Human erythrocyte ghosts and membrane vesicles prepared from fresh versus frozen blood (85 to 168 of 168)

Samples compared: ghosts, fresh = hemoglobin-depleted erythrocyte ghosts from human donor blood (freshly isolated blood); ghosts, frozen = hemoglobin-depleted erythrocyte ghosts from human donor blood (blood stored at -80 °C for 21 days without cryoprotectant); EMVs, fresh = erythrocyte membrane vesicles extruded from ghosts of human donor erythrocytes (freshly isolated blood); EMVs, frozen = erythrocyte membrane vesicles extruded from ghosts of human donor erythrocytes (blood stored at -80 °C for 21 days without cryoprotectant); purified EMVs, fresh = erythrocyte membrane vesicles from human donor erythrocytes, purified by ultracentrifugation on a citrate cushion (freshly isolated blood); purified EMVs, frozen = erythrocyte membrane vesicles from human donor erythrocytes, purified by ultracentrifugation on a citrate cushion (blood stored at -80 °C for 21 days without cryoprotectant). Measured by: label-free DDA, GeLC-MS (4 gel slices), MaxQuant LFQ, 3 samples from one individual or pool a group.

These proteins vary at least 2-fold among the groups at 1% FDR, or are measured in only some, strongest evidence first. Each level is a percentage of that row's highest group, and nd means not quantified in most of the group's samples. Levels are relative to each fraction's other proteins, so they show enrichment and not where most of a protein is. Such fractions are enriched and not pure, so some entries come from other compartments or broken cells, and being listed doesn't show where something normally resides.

| Gene | Protein | ghosts, fresh | ghosts, frozen | EMVs, fresh | EMVs, frozen | purified EMVs, fresh | purified EMVs, frozen |
| --- | --- | --- | --- | --- | --- | --- | --- |
| DMTN | Dematin | 12 | 36 | 9 | 41 | 9 | 100 |
| PSMB6 | Proteasome subunit beta type-6 | 79 | 6 | 73 | 7 | 100 | 29 |
| GNAI3 | Guanine nucleotide-binding protein G(i) subunit alpha-3 | 39 | 80 | 24 | 100 | nd | 16 |
| HBG2 | Hemoglobin subunit gamma-2 | 56 | 72 | 96 | 13 | 100 | 13 |
| FLOT1 | Flotillin-1 | 37 | 85 | 60 | 100 | 13 | 11 |
| RAB8A/RAB13 | Ras-related protein Rab-8A | 22 | 19 | 10 | 17 | 7 | 100 |
| CNP | 2',3'-cyclic-nucleotide 3'-phosphodiesterase | 16 | 38 | 8 | 32 | 10 | 100 |
| PSMD3 | 26S proteasome non-ATPase regulatory subunit 3 | 17 | nd | 41 | nd | 100 | 5 |
| SLC14A1 | Urea transporter 1 | 41 | 73 | 85 | 100 | 18 | 9 |
| CD58 | Lymphocyte function-associated antigen 3 | 21 | 100 | 33 | 99 | 11 | 15 |
| PSMD12 | 26S proteasome non-ATPase regulatory subunit 12 | 100 | nd | 28 | nd | 18 | 9 |
| GNAS | Guanine nucleotide-binding protein G(s) subunit alpha isoforms XLas | 36 | 92 | 31 | 100 | 25 | 11 |
| IGHG3 | Immunoglobulin heavy constant gamma 3 | 19 | 29 | 17 | 33 | 43 | 100 |
| EPB41 | Protein 4.1 | 61 | 97 | 43 | 100 | 23 | 94 |
| HSPA1B/HSPA1A | Heat shock 70 kDa protein 1B | 53 | 9 | 66 | 28 | 100 | 10 |
| TALDO1 | Transaldolase | 50 | nd | 58 | nd | 100 | 9 |
| HBB | Hemoglobin subunit beta | 72 | 52 | 92 | 16 | 100 | 25 |
| ERMAP | Erythroid membrane-associated protein | 34 | 90 | 42 | 100 | 15 | 46 |
| FERMT3 | Fermitin family homolog 3 | 17 | 9 | 38 | nd | 100 | nd |
| RHCE/RHD | Blood group Rh(CE) polypeptide | 75 | 67 | 93 | 100 | 34 | 15 |
| UGGT1 | UDP-glucose:glycoprotein glucosyltransferase 1 | 35 | 100 | 61 | 60 | 18 | 31 |
| EPB42 | Protein 4.2 | 60 | 58 | 58 | 100 | 22 | 12 |
| ALDOA | Fructose-bisphosphate aldolase A | 20 | 40 | 22 | 41 | 42 | 100 |
| PRKCSH | Glucosidase 2 subunit beta | 13 | 77 | 16 | 100 | nd | 61 |
| H2BC21/H2BC3/H2BC17/… | Histone H2B type 2-E | 9 | nd | 66 | nd | 100 | 10 |
| PRDX6 | Peroxiredoxin-6 | 79 | 17 | 100 | 15 | 61 | 62 |
| TPM3 | Tropomyosin alpha-3 chain | 36 | 29 | 32 | 34 | 15 | 100 |
| RNASE2 | Non-secretory ribonuclease | 15 | nd | 40 | nd | 100 | nd |
| PRPS1/PRPS2/PRPS1L1 | Ribose-phosphate pyrophosphokinase 1 | 91 | 22 | 100 | 22 | 86 | 29 |
| LTF | Lactotransferrin | 25 | 14 | 54 | 13 | 100 | 21 |
| CD55 | Complement decay-accelerating factor | 33 | 100 | 56 | 66 | 22 | 22 |
| TMOD1 | Tropomodulin-1 | 24 | 51 | 20 | 32 | 23 | 100 |
| LANCL1 | Glutathione S-transferase LANCL1 | 25 | 23 | 17 | 33 | 74 | 100 |
| COPS2 | COP9 signalosome complex subunit 2 | 44 | nd | 18 | nd | 100 | nd |
| CYB5R3 | NADH-cytochrome b5 reductase 3 | 54 | 94 | 48 | 100 | 39 | 24 |
| CAPN5 | Calpain-5 | 26 | 97 | 25 | 100 | 25 | nd |
| ATP6V0D1 | V-type proton ATPase subunit d 1 | 25 | 100 | 34 | 75 | nd | 21 |
| STOM | Stomatin | 68 | 70 | 100 | 95 | 34 | 21 |
| PPP2R1A | Serine/threonine-protein phosphatase 2A 65 kDa regulatory subunit A alpha isoform | 34 | nd | 9 | nd | 100 | nd |
| IGKV2-30/IGKV2D-30 | Immunoglobulin kappa variable 2-30 | 20 | 25 | 24 | 42 | 45 | 100 |
| DEFA3/DEFA1 | Neutrophil defensin 3 | 28 | 93 | 84 | 100 | 21 | 85 |
| VAPB | Vesicle-associated membrane protein-associated protein B/C | 53 | 78 | 25 | 78 | nd | 100 |
| PRG2 | Bone marrow proteoglycan | 12 | nd | 44 | nd | 100 | nd |
| PSMD6 | 26S proteasome non-ATPase regulatory subunit 6 | 26 | nd | 31 | nd | 100 | nd |
| ENDOD1 | Endonuclease domain-containing 1 protein | 61 | 69 | 44 | 100 | 30 | 83 |
| DDB1 | DNA damage-binding protein 1 | 23 | nd | 27 | nd | 100 | nd |
| DDI2 | Protein DDI1 homolog 2 | 100 | nd | 34 | nd | 14 | nd |
| UGP2 | UTP--glucose-1-phosphate uridylyltransferase | 100 | nd | 33 | nd | 65 | 12 |
| CISD2 | CDGSH iron-sulfur domain-containing protein 2 | 30 | 100 | 32 | 31 | nd | nd |
| HSP90AB1 | Heat shock protein HSP 90-beta | 100 | 79 | 77 | nd | 76 | 18 |
| PDIA3 | Protein disulfide-isomerase A3 | 31 | 100 | 44 | 75 | 34 | 55 |
| PLSCR1 | Phospholipid scramblase 1 | 23 | 89 | nd | 100 | nd | nd |
| CCT7 | T-complex protein 1 subunit eta | 100 | nd | 71 | nd | 16 | nd |
| CCT2 | T-complex protein 1 subunit beta | 59 | 13 | 50 | nd | 100 | nd |
| IGHV4-30-2/IGHV4-4/IGHV4-31 | Immunoglobulin heavy variable 4-30-2 | nd | 23 | nd | 16 | 48 | 100 |
| PSMD4 | 26S proteasome non-ATPase regulatory subunit 4 | 100 | nd | 22 | nd | nd | nd |
| TPP2 | Tripeptidyl-peptidase 2 | 32 | nd | 61 | nd | 100 | nd |
| CCT4 | T-complex protein 1 subunit delta | 100 | nd | 51 | nd | 22 | nd |
| TMED9 | Transmembrane emp24 domain-containing protein 9 | 36 | 100 | 35 | 81 | nd | nd |
| UBE2O | (E3-independent) E2 ubiquitin-conjugating enzyme | 22 | nd | 30 | nd | 100 | nd |
| PSMC4 | 26S proteasome regulatory subunit 6B | 60 | nd | 25 | nd | 100 | nd |
| UROD | Uroporphyrinogen decarboxylase | 31 | nd | 33 | nd | 100 | nd |
| PGRMC2 | Membrane-associated progesterone receptor component 2 | 37 | 70 | 47 | 100 | nd | nd |
| COPS4 | COP9 signalosome complex subunit 4 | 41 | nd | 41 | nd | 100 | nd |
| BLMH | Bleomycin hydrolase | 35 | nd | 56 | nd | 100 | nd |
| C4B/C4A | Complement C4-B | nd | nd | 41 | nd | 100 | nd |
| UBA1 | Ubiquitin-like modifier-activating enzyme 1 | 100 | nd | 49 | nd | 48 | nd |
| TRIM41 | E3 ubiquitin-protein ligase TRIM41 | 41 | 100 | 44 | 51 | 43 | nd |
| RAB5B | Ras-related protein Rab-5B | 44 | 63 | 65 | 96 | nd | 100 |
| CCT6A | T-complex protein 1 subunit zeta | 82 | nd | 44 | nd | 100 | nd |
| PSMD11 | 26S proteasome non-ATPase regulatory subunit 11 | 100 | nd | 50 | nd | 39 | nd |
| ANK3/ANK2 | Ankyrin-3 | 100 | 55 | nd | nd | nd | nd |
| PAICS | Bifunctional phosphoribosylaminoimidazole carboxylase/phosphoribosylaminoimidazole succinocarboxamide synthetase | 100 | nd | 54 | nd | 56 | nd |
| GSS | Glutathione synthetase | 65 | nd | 61 | nd | 100 | nd |
| PURA | Transcriptional activator protein Pur-alpha | 46 | nd | 63 | nd | 100 | nd |
| PSMD13 | 26S proteasome non-ATPase regulatory subunit 13 | 90 | nd | 50 | nd | 100 | nd |
| ALDH16A1 | Aldehyde dehydrogenase family 16 member A1 | 57 | nd | 52 | nd | 100 | nd |
| RPGRIP1L | Protein fantom | 89 | 72 | 53 | 100 | 83 | nd |
| PSMD8 | 26S proteasome non-ATPase regulatory subunit 8 | 55 | nd | 55 | nd | 100 | nd |
| GNAQ | Guanine nucleotide-binding protein G(q) subunit alpha | 86 | 100 | 70 | 58 | nd | nd |
| COPS8 | COP9 signalosome complex subunit 8 | 100 | nd | 100 | nd | 66 | nd |
| A1BG | Alpha-1B-glycoprotein | nd | 100 | nd | 69 | nd | 85 |
| PSMC5 | 26S proteasome regulatory subunit 8 | 100 | nd | 77 | nd | 74 | nd |
| HSPA4 | Heat shock 70 kDa protein 4 | 80 | nd | 85 | nd | 100 | nd |